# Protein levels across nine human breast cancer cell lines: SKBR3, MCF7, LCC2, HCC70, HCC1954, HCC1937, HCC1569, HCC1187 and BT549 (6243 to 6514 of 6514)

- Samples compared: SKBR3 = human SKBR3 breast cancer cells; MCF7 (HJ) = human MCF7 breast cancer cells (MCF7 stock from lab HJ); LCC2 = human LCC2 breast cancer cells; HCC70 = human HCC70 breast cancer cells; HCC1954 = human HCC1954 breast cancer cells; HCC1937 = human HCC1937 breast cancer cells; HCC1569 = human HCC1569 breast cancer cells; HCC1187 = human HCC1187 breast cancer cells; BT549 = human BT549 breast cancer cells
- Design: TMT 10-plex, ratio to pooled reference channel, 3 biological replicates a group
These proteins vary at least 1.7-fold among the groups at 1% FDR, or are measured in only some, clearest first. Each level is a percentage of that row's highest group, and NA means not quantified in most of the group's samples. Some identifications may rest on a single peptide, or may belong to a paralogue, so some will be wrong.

gene_name	SKBR3	MCF7 (HJ)	LCC2	HCC70	HCC1954	HCC1937	HCC1569	HCC1187	BT549
VCPKMT	64	100	81	60	65	53	52	49	69
MDM4	52	70	100	50	46	45	55	54	51
ASB9	55	60	43	59	65	66	100	49	56
UBE2J2	63	55	52	61	56	55	43	74	100
CDIN1	100	70	69	80	75	74	65	61	55
PRR5	100	49	78	77	62	86	85	83	62
SLC37A4	89	100	79	71	56	66	78	83	67
ZXDC	52	72	89	73	53	70	100	67	57
CIAO3	77	90	100	67	64	65	68	58	69
CFAP410	46	65	43	46	69	79	100	56	68
SNX19	64	71	71	78	60	95	41	100	86
POM121C	100	53	69	77	76	53	81	90	60
C16orf74	42	48	42	48	51	100	47	61	42
TMTC2	77	77	66	100	89	82	81	57	57
MATK	29	46	100	32	48	36	33	26	29
PCBD2	70	100	81	75	76	72	75	46	57
TMEM179B	68	78	47	69	51	68	57	73	100
MFSD8	73	64	64	59	67	72	48	62	100
ADCY7	48	44	45	98	71	100	89	79	52
BET1	97	64	61	84	77	55	88	100	82
PCSK7	63	55	46	61	61	68	64	69	100
GUCD1	65	57	100	83	69	60	98	74	81
TSPYL2	51	68	60	70	51	70	72	95	100
BNIP2	100	57	72	92	71	85	63	72	96
LRP2	40	40	59	100	51	60	46	49	49
TASP1	89	100	77	77	69	67	86	71	53
ATXN7L1	77	76	90	59	81	54	100	66	66
FAIM	58	65	100	97	82	97	50	77	48
MND1	46	85	100	75	88	88	91	58	72
CENPO	55	68	71	59	61	61	100	44	60
C6orf120	51	69	66	57	67	55	90	72	100
KIAA0040	100	51	80	100	80	86	51	69	59
CCNI	100	65	79	50	64	61	90	53	54
ZNF12	82	100	58	80	60	65	65	61	56
LARGE1	54	100	79	48	36	31	46	53	39
C3orf33	100	66	78	64	59	60	82	58	57
ZNF740	81	100	92	68	55	61	96	67	69
ANKRD46	72	50	78	50	79	59	100	70	79
ACTN3	57	66	54	82	86	100	64	77	89
SCRN2	92	87	95	77	83	100	76	57	56
TMTC4	72	59	57	63	48	53	49	100	64
PAQR7	100	41	55	62	43	82	47	48	78
CDIPT	67	100	64	88	58	72	57	65	69
UBE2B	53	95	66	69	83	95	84	76	100
NDUFAF3	100	60	82	55	71	81	70	63	80
OLFML2B	51	43	40	59	45	51	45	100	51
SERAC1	100	53	55	60	61	56	52	60	84
SLC25A17	77	63	75	100	54	73	65	70	70
SPATA7	46	51	47	35	56	36	59	51	100
TAF1C	79	80	71	56	100	76	73	80	61
TENT2	75	67	57	78	73	69	90	100	86
RBM7	60	55	58	77	78	80	88	100	87
FNTB	100	61	51	49	71	78	79	91	83
PTPN18	82	65	59	85	100	80	61	60	48
ALKBH7	62	59	74	56	66	100	82	80	74
TRIM62	63	75	64	93	68	67	56	72	100
MOB3C	56	31	43	60	54	69	100	83	68
IFT46	89	100	99	89	78	80	93	53	75
MPV17L2	77	100	81	65	69	76	69	67	46
ULBP3	75	44	51	44	100	73	82	40	40
ZNF134	100	57	61	45	63	65	81	31	53
ZDHHC7	50	100	61	56	78	50	47	72	53
ENOX2	51	87	100	88	69	98	66	66	75
CBX6	52	70	56	58	57	60	52	52	100
FANCL	66	86	100	84	87	75	77	55	63
MLXIPL	37	43	33	41	37	40	45	100	34
TSNARE1	65	77	64	70	55	100	89	76	52
OTUD3	57	79	76	93	81	69	100	81	80
HNRNPUL2	58	70	52	85	55	64	88	100	59
RPUSD1	59	45	100	37	69	54	45	51	68
DOLPP1	63	100	54	66	70	66	52	73	54
KIAA1958	78	75	58	70	66	64	49	100	58
PCGF3	63	100	64	72	56	50	55	66	63
DCLRE1B	59	100	97	92	53	76	58	60	68
DENND5B	44	57	39	49	46	63	56	65	100
RBP7	49	91	51	48	46	100	54	52	63
MT-ND6	100	47	67	56	49	57	46	52	70
LMLN	81	73	67	72	71	96	61	52	100
ABHD4	100	64	66	69	85	54	60	70	39
ARHGEF35	73	68	56	82	92	84	100	84	53
NACA2	37	46	49	74	44	37	72	67	100
NAA38	77	87	100	70	89	87	56	74	81
NR1H2	52	100	60	78	78	72	66	72	64
TMPRSS13	100	47	90	74	81	65	67	78	51
TUSC2	100	53	59	55	69	74	47	58	70
TBC1D16	91	70	68	100	61	60	70	79	56
UHMK1	100	54	82	66	65	55	83	57	51
ZNF707	68	65	44	66	43	100	75	54	48
CCDC28B	60	62	54	90	50	66	100	98	88
NDUFA11	100	61	78	64	69	58	79	60	94
INO80C	78	100	89	95	79	71	51	99	53
MDM1	67	100	92	82	71	77	72	56	86
FTSJ1	64	55	74	56	83	67	52	53	100
SLCO3A1	53	60	57	80	48	100	62	74	99
ZNF101	59	100	65	77	47	48	35	51	55
PPM1K	99	82	55	67	43	66	100	43	44
SLC35C2	78	73	64	96	52	71	100	63	96
KLHDC2	81	79	100	61	52	70	53	58	55
NYNRIN	63	51	100	96	57	78	61	54	44
DEDD	55	65	100	65	57	71	46	48	57
ZNF587	54	83	59	100	57	98	71	65	59
ZNF749	56	61	51	65	67	74	46	100	88
CCDC138	72	53	78	52	72	83	75	100	89
KDM8	78	83	81	71	54	72	100	92	82
PRKAA2	54	43	100	80	64	60	62	42	54
PLEKHJ1	87	68	59	81	66	74	90	100	55
PHETA1	77	57	50	50	53	60	72	100	59
ANKRD49	56	55	49	62	100	63	61	66	62
TMEM258	53	100	76	87	75	82	88	73	80
SLC45A3	100	63	55	63	75	72	63	82	64
ZNF765	70	69	55	72	61	100	54	64	54
ABTB1	76	94	70	100	50	77	97	49	69
TMEM161A	79	78	74	61	57	52	57	100	71
SMDT1	100	76	66	85	72	83	55	62	82
RFX3	48	66	60	52	94	50	93	69	100
SREK1IP1	59	64	72	58	74	73	76	60	100
USPL1	53	82	100	52	63	58	77	57	96
ZNF865	63	81	86	100	57	84	55	95	86
ALKBH6	95	81	100	77	87	69	61	78	57
B3GNT5	43	45	36	66	62	56	46	53	100
SLC7A6	53	55	53	100	93	82	64	72	78
SMC1B	51	46	49	100	51	55	62	48	50
VSIR	37	39	33	74	50	86	41	40	100
RAB3A	100	74	97	57	77	58	52	76	54
ZNF845	80	100	66	90	56	99	64	73	62
OTUD1	55	65	59	74	58	100	52	56	56
YDJC	84	72	67	71	100	64	78	65	44
XYLT2	68	99	100	81	82	69	67	57	69
MAOB	33	100	36	38	30	42	99	34	41
LRP11	100	78	52	72	67	51	75	62	85
RESF1	51	76	94	67	52	68	100	77	89
FAM234A	80	100	94	88	60	95	78	56	81
STX16	94	100	80	63	94	61	57	53	73
SLC16A2	71	54	51	64	76	53	59	59	100
HECW2	52	68	45	100	45	47	43	91	45
DPF1	67	74	91	46	75	73	75	60	100
HNF4G	50	45	49	46	48	50	100	54	54
B4GALT7	78	81	85	70	60	100	97	58	70
ZFP1	49	100	91	70	71	61	61	51	51
SPSB1	87	64	44	55	57	61	50	100	63
GRHL3	66	57	54	64	73	66	48	100	46
R3HDM4	100	56	83	75	55	66	89	65	72
RTN4RL2	58	51	57	58	72	69	100	65	75
TMEM41B	90	74	56	81	74	73	85	84	100
COMMD3	75	100	91	98	72	79	72	57	63
TLCD3A	54	73	72	85	74	100	69	63	100
TRIM7	50	53	66	59	100	86	50	50	54
KBTBD4	79	84	85	74	54	58	66	100	88
HTRA1	34	53	54	43	37	100	61	56	89
HR	72	55	66	58	56	85	100	57	65
CSNK1G2	81	61	67	68	77	55	58	100	73
ZNF275	54	100	67	65	66	65	65	96	68
ZBTB7B	88	79	68	100	71	62	56	75	69
GASK1B	100	42	68	42	43	70	46	41	69
TPRA1	73	71	55	78	64	77	69	73	100
C2CD4C	46	73	100	44	44	48	64	57	64
CLDN12	58	56	65	100	82	63	59	64	78
RBM4B	56	78	69	68	77	68	65	100	70
GMCL1	56	62	100	63	60	66	62	79	61
UBE3D	73	86	100	70	75	78	71	57	91
ZNF544	47	64	66	87	51	100	74	74	53
CASKIN1	86	76	100	41	54	47	48	59	55
SUPT3H	56	72	71	74	78	81	100	90	74
CNPY2	76	88	58	72	69	86	94	73	100
AKIRIN2	80	80	82	71	83	89	57	86	100
ZNF496	60	61	61	60	66	54	68	100	87
MFSD5	62	83	74	61	54	58	52	51	100
PGCKA1	100	76	70	88	76	98	66	67	51
FAM53C	49	64	66	59	59	72	66	74	100
ADAT2	100	56	69	64	74	78	77	57	78
OVOL2	74	47	63	74	38	51	100	65	60
ZNF773	40	48	41	77	56	100	70	73	66
RHBDD2	94	100	71	79	60	52	79	81	70
MIEF2	100	84	73	52	75	100	88	71	68
TLR5	68	56	58	100	57	65	94	62	51
TPGS1	52	45	82	45	61	73	66	80	100
TEDC2	54	82	76	100	68	66	62	63	60
MZB1	100	46	52	52	41	43	53	46	52
SP1	78	100	93	72	70	57	73	69	61
SLC38A9	55	68	65	59	50	62	61	68	100
MANBAL	91	81	100	70	53	59	76	59	76
MMP16	63	78	71	60	66	54	57	45	100
MED31	57	73	82	75	89	76	77	82	100
CSPG4	56	50	43	54	43	65	56	51	100
CENATAC	60	57	59	56	64	100	79	64	78
ITPKA	52	78	90	58	56	62	61	100	60
ZSWIM1	100	70	97	57	67	73	82	76	56
CMTM6	37	45	58	60	100	52	48	47	71
MPZL3	70	91	71	85	76	100	64	90	53
C16orf87	72	63	54	90	60	67	76	100	63
UFSP1	100	58	70	76	54	50	60	49	58
GNAO1	45	66	51	76	78	64	69	86	100
AMMECR1	69	72	63	63	66	71	52	54	100
LMF1	48	71	63	53	58	75	100	57	69
ZNF354B	100	75	70	56	62	84	74	58	86
RMND5B	92	100	84	63	74	85	56	85	100
GRAMD1C	61	49	57	100	56	65	69	67	62
SLC25A38	100	71	90	59	81	62	62	55	62
SYNPO2	42	100	51	56	56	84	61	69	76
PIGW	56	80	94	68	95	100	68	86	94
SLC35E2B	61	56	47	89	54	63	49	100	75
SYT17	100	45	73	70	56	71	57	54	56
PHTF2	60	69	76	63	74	55	56	53	100
NAT9	95	55	100	52	77	71	91	49	52
TPST2	78	67	56	88	100	73	86	63	77
DESI2	76	51	58	67	65	58	100	74	62
AEBP2	53	57	69	54	54	100	74	80	57
FIZ1	52	75	65	71	60	84	64	100	69
SIMC1	52	70	100	57	74	82	80	76	57
MBLAC1	100	57	61	67	51	52	62	65	64
C4orf33	56	70	81	60	43	48	100	65	67
IQGAP2	80	54	54	100	82	84	73	92	79
CRPPA	65	76	52	100	51	71	88	66	82
CTNND2	83	100	52	56	51	45	45	51	55
MYADM	59	68	57	70	100	74	54	52	92
PPP1R3F	88	82	87	59	62	50	100	82	97
RABIF	78	88	73	63	68	53	79	65	100
RXYLT1	73	100	89	50	72	75	69	69	74
MOCS1	89	100	99	57	79	100	78	91	84
PITPNM2	100	48	58	91	83	61	65	80	68
TIGD1	51	100	84	98	70	99	57	81	50
PCNX1	69	54	77	73	82	79	68	81	100
KIAA1328	58	49	49	50	48	41	54	100	78
ZNF184	45	49	47	71	55	56	74	100	69
NFYB	100	88	82	73	76	75	65	74	52
NXT2	53	64	52	100	57	53	56	60	56
ZNF688	60	100	72	75	56	80	62	67	62
ZGPAT	100	81	56	77	72	68	74	55	73
SOX11	80	86	92	100	95	56	95	80	44
CDCA4	56	76	100	53	84	70	54	84	89
NAT8L	86	51	70	50	55	59	100	61	86
CREM	74	67	55	100	91	70	60	87	90
ZNF576	95	55	74	70	83	67	100	94	76
TMEM54	68	78	60	87	73	53	100	62	58
SCAND1	100	53	59	58	57	67	67	68	85
PAX9	78	66	100	90	93	66	58	47	48
VEGFA	65	57	56	61	92	70	100	85	89
ELF4	69	71	56	100	61	77	70	55	72
SMIM13	56	50	56	48	56	96	66	59	100
ACTMAP	59	100	68	68	64	63	51	70	67
CALHM2	58	98	61	100	47	70	67	59	80
UBALD1	75	78	100	52	53	58	60	47	66
RAB11FIP2	67	52	76	53	69	58	100	65	66
TMEM184C	48	100	85	66	77	91	58	95	97
PRDM4	57	68	100	51	48	53	59	47	74
RHBDD1	55	82	84	80	69	75	100	82	87
JAK3	91	73	83	49	85	60	68	82	100
UQCC5	81	100	81	75	87	75	74	55	71
FAM133B	68	83	75	81	75	58	79	100	57
YAF2	56	66	57	49	100	52	65	63	58
IDNK	86	88	86	63	63	100	57	77	73
SIRT3	100	100	75	60	54	57	85	62	58
FBXO33	57	100	73	56	67	55	53	53	74
AGO4	59	55	49	57	61	68	70	100	65
PRR15L	66	99	72	100	74	73	53	59	67
ZNF141	61	100	94	55	70	64	55	66	64
APBA2	54	56	59	61	54	62	79	100	59
MITF	70	65	57	72	100	92	85	70	78
CALB1	88	79	55	58	56	100	65	61	57
CEP68	57	96	100	77	69	61	76	67	67
EFCAB2	62	69	100	52	57	52	79	70	66
NLK	100	71	74	78	57	79	68	64	70
ZKSCAN4	78	93	89	57	96	82	71	100	71
BBC3	86	80	100	61	54	78	59	56	90
MT-ND3	100	60	83	61	82	57	72	85	75
FAM222B	100	65	69	58	75	65	55	56	70
C14orf93	77	91	90	100	64	87	61	57	66
CCNDBP1	61	74	100	79	97	98	57	65	71
YPEL5	97	68	57	75	72	89	100	92	86
FICD	74	73	76	65	56	60	65	57	100
PWWP3A	71	59	56	66	66	69	62	100	71
ZNF823	67	100	67	88	78	78	58	63	67